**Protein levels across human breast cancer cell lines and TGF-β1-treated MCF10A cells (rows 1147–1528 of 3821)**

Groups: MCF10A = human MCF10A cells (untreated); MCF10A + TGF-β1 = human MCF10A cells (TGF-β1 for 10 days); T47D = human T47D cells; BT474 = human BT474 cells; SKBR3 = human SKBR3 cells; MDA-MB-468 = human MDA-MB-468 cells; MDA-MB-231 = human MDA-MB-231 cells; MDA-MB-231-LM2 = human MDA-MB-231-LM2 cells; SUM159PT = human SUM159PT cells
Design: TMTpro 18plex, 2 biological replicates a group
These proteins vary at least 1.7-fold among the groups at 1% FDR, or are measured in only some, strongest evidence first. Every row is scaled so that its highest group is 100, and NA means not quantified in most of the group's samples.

gene name	MCF10A	MCF10A + TGF-β1	T47D	BT474	SKBR3	MDA-MB-468	MDA-MB-231	MDA-MB-231-LM2	SUM159PT
TMT1A	72	28	100	54	49	40	25	31	37
RAB12	32	31	29	28	52	100	49	42	43
ARMC6	56	45	42	35	39	76	100	78	42
TRIO	49	77	39	63	34	65	44	66	100
VAMP7	32	43	69	36	45	100	51	56	47
PTPRK	61	76	45	81	61	88	31	39	100
PDK2	36	34	67	100	30	45	51	49	48
H1-4	46	32	46	67	75	70	89	84	100
MYO5A	57	83	75	46	100	59	49	59	33
RCCD1	62	54	57	28	64	48	62	100	24
ETFA	61	58	56	100	40	54	33	40	56
BNIP2	77	100	59	29	63	56	73	85	84
RIOK1	91	61	52	33	44	100	92	59	52
MAPT	38	35	100	61	25	42	38	39	35
PRRC1	40	100	42	51	37	41	36	34	37
S100A6	65	72	31	29	100	80	58	96	58
PLOD3	67	85	38	38	64	35	55	52	100
NADK2	42	41	47	100	40	49	35	33	48
RASA3	49	77	42	37	73	37	100	85	93
ARHGEF16	73	34	47	75	100	91	33	48	40
MAD2L1	74	48	46	32	55	41	92	100	42
FKBP9	37	80	36	47	35	56	29	35	100
DPY19L1	57	82	57	57	33	52	65	57	100
RAD54B	52	41	65	72	35	76	98	100	51
PCLAF	37	32	82	58	44	62	100	99	44
HPSE	44	45	31	34	80	48	78	78	100
MTG2	70	43	100	64	60	31	70	82	54
QNG1	32	29	60	66	45	54	100	93	29
NVL	53	42	37	37	100	37	37	38	34
MACROD1	32	33	56	65	100	64	36	32	37
RNPS1	35	32	31	36	100	28	36	31	29
TBC1D30	31	26	63	100	65	48	31	32	30
ZFAND1	52	53	37	41	29	36	64	100	45
ETFDH	72	51	79	61	100	44	34	46	55
LBR	100	80	62	34	45	57	76	70	53
GNPDA2	60	78	61	28	29	34	43	43	100
TAPBP	39	42	56	36	67	77	39	36	100
CDK12	42	41	44	77	100	35	44	48	40
MAN1A2	32	38	100	54	85	52	31	29	47
RBM47	38	39	68	100	85	68	34	36	44
ENO2	27	29	32	47	30	42	46	100	40
CCDC88C	48	37	44	100	69	43	41	42	30
UBR7	51	34	100	56	55	39	54	83	47
XRCC4	63	54	55	33	43	56	100	98	57
WDR55	60	59	93	47	100	33	66	61	48
REXO2	62	83	81	27	43	85	72	100	70
RALB	31	41	32	33	100	39	23	28	28
SERPINB6	85	100	81	100	34	73	61	65	74
GLYR1	78	67	70	96	78	24	61	69	100
MECP2	33	44	44	59	37	100	48	56	42
SYNE1	44	67	39	47	36	37	100	92	86
PTPMT1	50	56	100	92	33	69	40	52	57
SUOX	38	38	92	100	96	44	32	37	49
NEK9	46	43	100	90	36	42	50	52	74
RRM2	41	35	53	55	64	100	78	54	36
GNE	44	60	48	42	36	90	96	100	58
ARFIP2	36	39	49	100	59	35	38	41	35
HAGH	80	92	91	90	100	28	59	64	57
NF2	92	100	55	81	56	68	31	34	87
IFIT3	44	61	29	29	33	47	67	68	100
CALCOCO2	45	50	80	100	31	45	71	83	45
DAAM1	36	48	100	84	70	61	37	36	35
UROD	72	86	47	30	57	59	97	73	100
PHC3	31	28	100	68	70	40	34	43	45
PCYT2	46	47	43	100	95	53	42	34	55
PDXK	55	86	46	41	100	87	35	49	52
DCTPP1	75	42	92	43	100	43	39	39	37
XDH	100	42	19	26	29	24	17	17	30
VASN	70	71	44	100	86	54	39	30	55
AHCY	100	69	77	34	66	47	80	54	50
NOLC1	79	47	90	37	53	53	100	74	36
OPA1	53	47	100	91	79	36	48	41	51
NMI	36	44	46	36	29	61	53	80	100
ACSL3	95	100	35	62	71	53	45	45	71
PPP4R1	58	70	34	50	44	100	54	47	63
DOCK1	81	90	38	36	73	50	67	71	100
FAM83H	72	55	66	100	68	74	35	37	44
RNF213	38	44	40	54	100	45	34	40	54
MYH9	49	86	35	44	44	50	55	67	100
DGLUCY	38	42	33	100	46	37	42	41	68
VWA8	79	64	54	84	100	51	36	36	50
HADHB	79	69	43	100	77	54	43	35	63
GNPAT	86	100	51	77	35	56	45	66	55
LDLR	71	100	34	54	41	40	71	63	47
PUS3	46	39	100	34	43	46	51	49	41
SDHAF2	34	35	84	97	100	73	41	48	64
ARRB1	32	33	92	100	100	52	39	35	48
TEX30	42	38	59	33	54	65	100	75	36
BRIP1	46	47	45	41	32	40	79	100	45
EXD2	51	54	65	100	72	46	35	39	52
ICA1	33	34	53	100	32	57	29	29	30
TMEM70	40	33	45	61	100	41	37	38	37
NBN	50	41	57	52	100	34	48	40	46
GSS	28	31	35	100	37	30	31	42	28
PDHX	59	47	65	51	88	100	42	39	36
SHCBP1	31	34	49	34	44	59	92	100	50
COX15	49	37	100	47	83	37	36	37	45
RGS3	45	32	65	72	100	65	44	55	54
USP13	43	45	100	52	81	34	75	76	61
RUNDC1	34	37	100	75	51	58	39	41	39
DTL	40	32	100	28	54	62	69	91	31
GRAMD4	44	40	56	100	49	46	35	36	38
CAB39	100	81	34	61	54	67	67	56	57
DLAT	64	44	66	46	100	69	40	44	35
GALNT1	77	100	59	81	29	44	46	53	81
RRM2B	100	90	48	69	34	35	43	33	33
POR	48	44	58	75	100	66	36	39	66
ERC1	56	73	38	38	35	42	52	77	100
HPRT1	59	53	60	36	45	56	98	100	62
CAMK2G	33	43	50	39	100	78	36	42	41
MPC2	54	51	38	49	100	60	35	32	40
ACAT1	71	51	65	55	100	38	36	43	39
VAPA	47	45	35	61	42	100	45	38	58
CIRBP	30	32	65	100	30	37	36	42	47
FER	85	100	46	35	39	46	77	92	68
SRC	76	100	58	35	59	41	48	45	51
TSC22D1	29	41	24	46	32	27	99	74	100
CDCA5	34	32	67	85	49	100	77	86	34
SORD	100	61	81	74	78	35	84	58	54
PURB	35	46	100	67	78	60	50	42	53
HK1	53	64	60	83	100	39	36	52	68
ISOC1	54	51	67	100	67	57	43	46	35
ACOT8	52	56	65	68	100	35	49	49	41
SYNJ2	38	40	40	42	40	40	77	100	88
QDPR	71	71	38	100	34	35	50	46	66
PGM3	35	100	45	66	50	53	44	41	48
EXTL2	47	58	47	62	33	62	100	92	62
LRRC8C	55	100	31	32	33	50	80	92	46
SRPRA	59	94	80	35	100	81	64	68	88
TPT1	59	63	36	38	36	63	100	59	53
NECTIN1	100	44	67	71	75	89	33	42	47
CSNK1G1	61	75	100	60	54	31	58	63	53
GSR	61	41	52	100	65	69	36	41	50
WDCP	62	49	38	33	40	38	100	59	42
LPCAT3	50	52	35	64	100	47	43	43	64
DHX33	50	36	47	36	100	57	71	55	43
POC1A	37	36	51	41	39	51	83	100	38
COL8A1	32	82	30	32	35	30	100	57	81
KANK2	63	87	37	46	47	51	82	84	100
PRUNE1	44	43	100	48	74	57	42	38	34
STEAP4	36	41	33	36	37	100	31	38	38
COL7A1	29	41	33	34	30	32	33	36	100
SLC30A1	100	77	36	42	42	45	46	53	69
RTN4	55	76	36	44	43	43	100	75	67
SPR	53	42	65	51	100	36	68	39	43
PHC2	66	75	37	64	40	53	100	92	91
CASP4	70	90	30	35	36	96	62	82	100
PARL	46	39	100	66	81	39	38	36	33
ECT2	41	35	88	78	100	83	87	84	44
EIF2D	100	94	65	35	78	53	61	57	67
ARHGAP18	65	60	42	43	42	39	100	94	98
CAPN1	49	50	41	100	80	81	38	38	54
OGA	44	56	100	80	36	51	59	70	46
METTL1	88	64	69	55	100	71	43	31	74
BLVRA	53	53	100	73	60	58	40	35	57
GPI	63	50	35	75	100	64	44	49	60
CHMP4B	64	65	80	33	77	100	66	68	53
ARPC5	75	100	40	36	54	47	58	65	74
PSAT1	95	44	39	44	43	85	85	100	47
CEP250	79	57	64	31	41	37	70	100	54
TMEM214	47	100	39	44	42	59	42	37	72
RBFOX2	54	57	33	43	34	46	69	61	100
SDSL	37	42	83	100	64	45	46	59	53
LRP1	51	92	35	39	43	40	46	59	100
DNAJC9	39	38	36	39	59	58	69	100	41
SYAP1	53	57	81	100	58	65	36	39	62
ZMPSTE24	37	42	43	46	58	100	43	37	36
HMGB3	32	41	53	34	37	100	35	39	45
TUFM	52	43	68	63	100	38	39	37	45
TLE3	31	30	100	61	87	53	32	31	37
HSP90B1	60	75	63	35	65	55	66	52	100
ABCB6	58	50	90	74	99	68	37	44	100
RBM28	54	39	40	39	100	44	47	36	44
CCDC9B	32	94	30	31	30	51	65	100	76
CLN5	48	79	66	38	33	39	33	29	100
MAN2B2	35	51	100	86	67	46	48	52	69
RABGGTB	84	77	36	54	64	72	76	100	47
LIG1	47	37	48	70	84	100	85	66	44
DSTN	55	63	67	71	100	67	36	38	48
CASP8	57	55	32	67	47	57	45	50	100
ARFGEF2	44	52	58	100	78	37	45	45	42
RNF121	44	64	100	29	48	65	49	50	65
PWP1	80	97	79	43	36	62	100	65	61
ARF4	39	100	39	38	45	42	72	72	50
MYL6	52	84	37	44	48	54	53	78	100
LUC7L	45	45	40	40	39	39	100	97	55
DNAJC19	56	45	100	73	91	37	51	55	43
NUDCD3	53	54	100	66	59	54	54	34	50
TIMP2	43	100	58	44	37	31	55	67	83
SLC27A4	40	41	44	100	56	41	39	45	36
HTATIP2	47	56	100	34	35	73	47	48	56
PARP14	71	63	47	60	37	100	49	56	97
GNB1L	69	47	36	44	71	64	100	81	58
HIBADH	40	39	56	100	97	52	39	43	66
XRCC1	60	48	95	100	74	78	64	37	86
TUBB3	49	100	31	72	32	30	47	47	66
YES1	55	50	36	61	47	100	47	35	41
UTP23	59	42	46	46	100	36	76	56	44
STT3A	66	100	73	37	74	72	49	40	78
MEA1	45	54	46	52	35	83	87	100	54
TFRC	39	37	100	42	48	36	51	47	48
JADE2	63	53	32	44	34	60	100	80	56
CYP1A1	31	35	31	32	41	100	59	36	30
PIN4	55	63	84	48	33	49	60	100	40
SRGAP2	82	100	68	35	59	55	62	65	57
ZPR1	60	64	69	36	63	100	69	69	40
TMA16	100	65	39	38	62	45	78	78	57
SUN2	53	96	49	33	49	42	49	71	100
SSR3	57	100	62	32	47	78	70	65	80
TMEM167B	29	54	73	100	59	86	57	61	50
QSER1	56	37	46	39	50	100	72	71	55
TRIR	46	35	43	72	41	55	100	74	51
PAAF1	38	35	80	100	41	51	38	38	42
PDLIM1	66	63	39	37	40	52	47	39	100
ALG8	41	33	62	43	68	100	70	79	47
VDAC2	47	48	49	43	100	43	41	45	36
EIF4G3	77	86	59	59	61	32	100	86	79
DYNLRB1	42	51	41	100	48	35	49	56	42
SGPL1	44	67	49	100	91	64	41	54	38
STAT2	33	70	81	49	60	40	40	53	100
FAM162A	100	44	67	93	82	45	42	37	59
DPYSL3	73	100	32	54	39	40	39	41	87
UBL4A	37	38	63	38	46	100	42	54	39
RAB23	50	70	45	34	52	83	77	87	100
RPS6KA1	99	60	49	68	71	100	53	37	63
IRS1	51	52	58	40	35	39	71	100	55
DAP	35	59	40	63	44	100	76	90	71
HELZ2	60	82	50	51	37	59	100	89	74
ABCA12	47	34	100	40	45	35	29	32	32
CBR4	50	39	79	100	55	50	38	39	48
BPNT2	51	77	68	100	72	53	37	40	74
FYCO1	54	46	74	100	94	38	59	85	78
RTCA	73	99	37	68	92	100	83	94	74
EPHX4	65	54	35	40	33	44	82	100	54
TNKS1BP1	66	80	100	90	69	92	38	43	69
MCMBP	97	60	64	38	49	73	94	100	63
GNAI2	57	100	35	43	69	39	55	67	82
TRIM47	53	57	39	38	100	45	39	41	69
LDHA	86	81	38	52	100	53	76	82	96
SLC11A2	31	33	100	62	69	57	29	30	35
PCYOX1	44	68	51	100	64	60	48	34	54
HSPH1	82	72	36	61	56	66	100	66	62
MMAB	53	52	100	50	44	47	35	40	45
UQCRB	89	78	73	100	83	34	49	50	71
POLR1D	70	42	47	41	68	100	44	35	61
TRIM21	55	67	33	39	48	41	63	76	100
PMM2	61	93	92	84	100	37	46	45	53
NDUFB3	67	57	53	48	100	50	42	42	28
SHOC2	47	52	100	42	36	40	48	53	48
CARMIL1	59	51	43	54	100	86	38	40	45
MACC1	42	48	40	100	59	81	37	34	39
CMTR2	89	100	58	82	52	64	40	38	54
EFHD2	100	67	38	40	53	46	72	70	70
CAMK2B	92	39	34	100	33	36	36	37	63
AKT3	46	81	32	31	32	43	97	100	45
CROT	54	39	63	100	51	40	36	41	84
ARID1A	83	80	36	96	91	71	100	82	97
CMSS1	71	39	50	37	69	61	100	83	56
BCCIP	94	59	46	38	73	66	100	88	69
SYNE3	48	34	36	33	35	37	63	100	40
AP1B1	47	51	58	73	100	55	37	40	48
STK4	60	100	38	56	43	33	69	70	95
RAB11FIP1	42	40	96	68	76	100	43	41	64
STAT3	47	45	63	37	100	73	44	56	62
ACOT9	57	100	38	92	44	50	42	57	53
SLC25A20	66	100	95	55	32	65	60	70	77
OMA1	73	55	100	48	100	68	38	45	69
OTUB2	37	40	58	100	47	45	36	56	32
ERCC6L	49	47	56	36	44	54	59	100	52
ABCC4	70	72	37	37	49	33	78	72	100
ACBD5	38	43	58	100	71	46	39	42	44
TIGAR	87	100	32	49	49	45	50	63	46
NMRAL1	45	51	84	100	70	52	56	37	54
MYDGF	52	100	39	35	49	34	44	60	92
COQ3	57	35	77	60	100	52	35	32	40
NOP9	67	50	44	100	90	70	39	45	50
RAB8A	52	47	57	35	54	63	100	85	63
GLB1	49	57	100	37	86	51	49	57	75
METTL18	32	42	53	100	40	59	59	58	34
CD81	43	50	39	32	53	35	49	53	100
SEC24A	51	100	51	70	37	58	42	48	52
PLXNB1	100	72	78	59	98	68	34	41	55
PGD	58	57	48	65	58	72	41	37	100
MIPEP	81	57	50	100	57	48	38	38	50
FNDC3A	63	100	39	36	53	33	81	57	90
KLHL13	100	87	86	60	67	80	36	41	49
NUDC	60	50	44	36	44	51	100	56	54
CKS1B	45	36	45	29	39	54	74	100	43
CTTNBP2NL	66	100	36	42	39	61	63	65	86
MAP2K6	45	40	100	64	88	38	51	47	36
IQGAP3	39	46	49	38	61	52	76	100	44
MRGBP	41	34	60	100	59	51	51	55	35
CISD1	41	34	100	45	80	67	42	52	63
RSU1	56	100	33	43	50	51	53	55	66
SEMA3C	36	76	53	51	45	36	47	44	100
SCO2	100	78	92	46	100	51	41	40	59
RPRD1B	55	55	60	38	100	41	75	73	51
CAPN2	77	100	42	39	87	60	72	93	64
OTUD6B	45	39	56	38	100	43	58	49	40
NUDT12	52	43	100	45	44	57	40	43	35
ALG3	49	43	100	49	56	43	36	37	53
GTF2F2	53	45	39	39	40	42	100	65	71
ADSS1	100	80	43	52	31	48	56	44	31
GFUS	69	100	56	75	52	42	42	39	41
PROCR	100	52	33	33	42	32	63	53	64
ADCY6	32	41	100	67	85	85	30	38	44
PPP2R2A	100	86	70	66	37	56	80	65	64
CAPZA2	52	70	70	82	100	52	39	39	77
TOE1	95	65	49	39	99	100	96	84	74
RAB1B	40	40	91	100	58	78	37	49	44
HADH	50	39	76	100	86	43	41	42	42
NSD2	58	39	42	48	38	53	100	73	59
KIF4A	45	37	73	44	56	100	58	63	50
FECH	62	60	50	100	64	47	40	37	64
DUT	100	53	81	46	39	57	97	98	66
SLC25A40	50	49	63	80	100	53	37	40	50
TRPM4	44	50	100	98	68	78	40	44	50
NAGK	38	100	55	78	60	61	49	47	45
UQCRH	94	72	72	100	85	32	57	50	56
GABARAPL2	73	58	91	44	37	100	91	62	45
ZER1	40	50	100	93	41	45	43	52	55
STXBP4	64	60	63	100	35	51	61	68	77
YBX3	100	60	33	50	47	73	64	76	76
RBL1	52	44	46	35	59	51	100	90	46
PIGG	92	100	69	38	60	75	52	64	86
SLC12A6	88	91	49	27	33	50	78	100	58
MAP3K20	90	100	43	40	47	99	66	76	71
SND1	51	68	41	41	100	39	42	40	58
JADE3	34	33	47	53	100	45	30	31	39
USP14	47	54	41	77	41	100	58	39	48
ABCD1	33	44	44	36	100	41	35	37	45
UCHL3	63	66	43	39	45	42	100	73	48
TXNL1	66	69	68	100	49	77	67	37	79
HMGCL	33	42	53	100	32	59	32	31	55
RMND1	44	42	77	100	61	47	40	39	40
GYG1	68	45	100	63	65	62	42	38	97
SSR1	68	96	57	39	48	100	72	63	91
SGSM3	38	61	73	100	66	54	40	43	46
KDSR	79	100	39	75	43	47	64	43	66
POLRMT	53	37	63	51	100	52	53	76	55
DECR2	71	69	68	100	53	42	38	44	62
OARD1	39	36	67	61	43	100	85	94	46
MRS2	45	42	45	39	100	55	47	47	33
GCFC2	79	61	36	52	55	68	100	69	50
TMLHE	65	68	50	100	40	88	36	37	78
TBC1D2	75	100	39	36	50	50	62	82	60
AGAP3	78	100	64	93	32	54	60	72	73
TXN2	67	49	100	83	96	54	36	42	54
FDXR	72	52	100	44	99	76	41	42	66
NHSL1	56	44	36	34	55	100	52	60	45
VAV2	70	100	67	59	76	36	49	64	58
DDR1	52	42	98	62	65	100	39	44	49
ABCC11	29	34	49	100	28	35	34	39	45
VIPAS39	48	53	100	55	62	37	57	45	63
RABAC1	34	86	60	100	56	43	34	37	53
CLUH	77	46	63	68	100	54	64	52	38
LIG4	49	60	49	38	48	62	100	88	63
SLC4A2	67	72	72	100	36	58	43	42	35
OSBP	43	62	82	100	58	71	41	42	40
REPIN1	58	37	62	92	100	61	56	56	76
SLC35F6	52	100	41	62	55	65	31	35	74
FBXO28	62	57	39	100	42	44	45	44	36
ARFGEF1	54	70	100	95	65	55	39	44	55
PACSIN3	79	60	98	73	37	100	53	54	44
DIPK2A	43	38	100	42	40	53	43	47	54
SEC23B	47	50	80	80	100	62	50	55	39
PTPN12	69	100	39	38	63	41	64	61	54
CYC1	86	77	61	100	88	36	50	42	48
PEX11B	71	75	100	66	90	53	40	41	53
SMS	52	57	37	100	43	66	52	53	54
NT5DC2	55	63	38	66	43	100	58	50	76
ARPC1B	74	100	46	38	69	54	61	45	66
RRP12	90	67	100	38	61	54	80	61	69
OSTC	58	100	65	38	74	62	58	47	73
LAMB2	45	53	36	30	36	40	76	74	100
FRMD6	63	100	37	48	48	54	96	93	81
MOCS3	56	54	83	100	64	40	40	43	42
EHBP1	93	91	49	40	59	71	100	84	77
FLYWCH2	44	37	75	100	74	43	35	39	49
IMPA1	71	77	52	67	40	40	96	100	64
PPIB	62	83	61	33	55	48	38	45	100
LRPAP1	63	75	70	40	38	68	51	58	100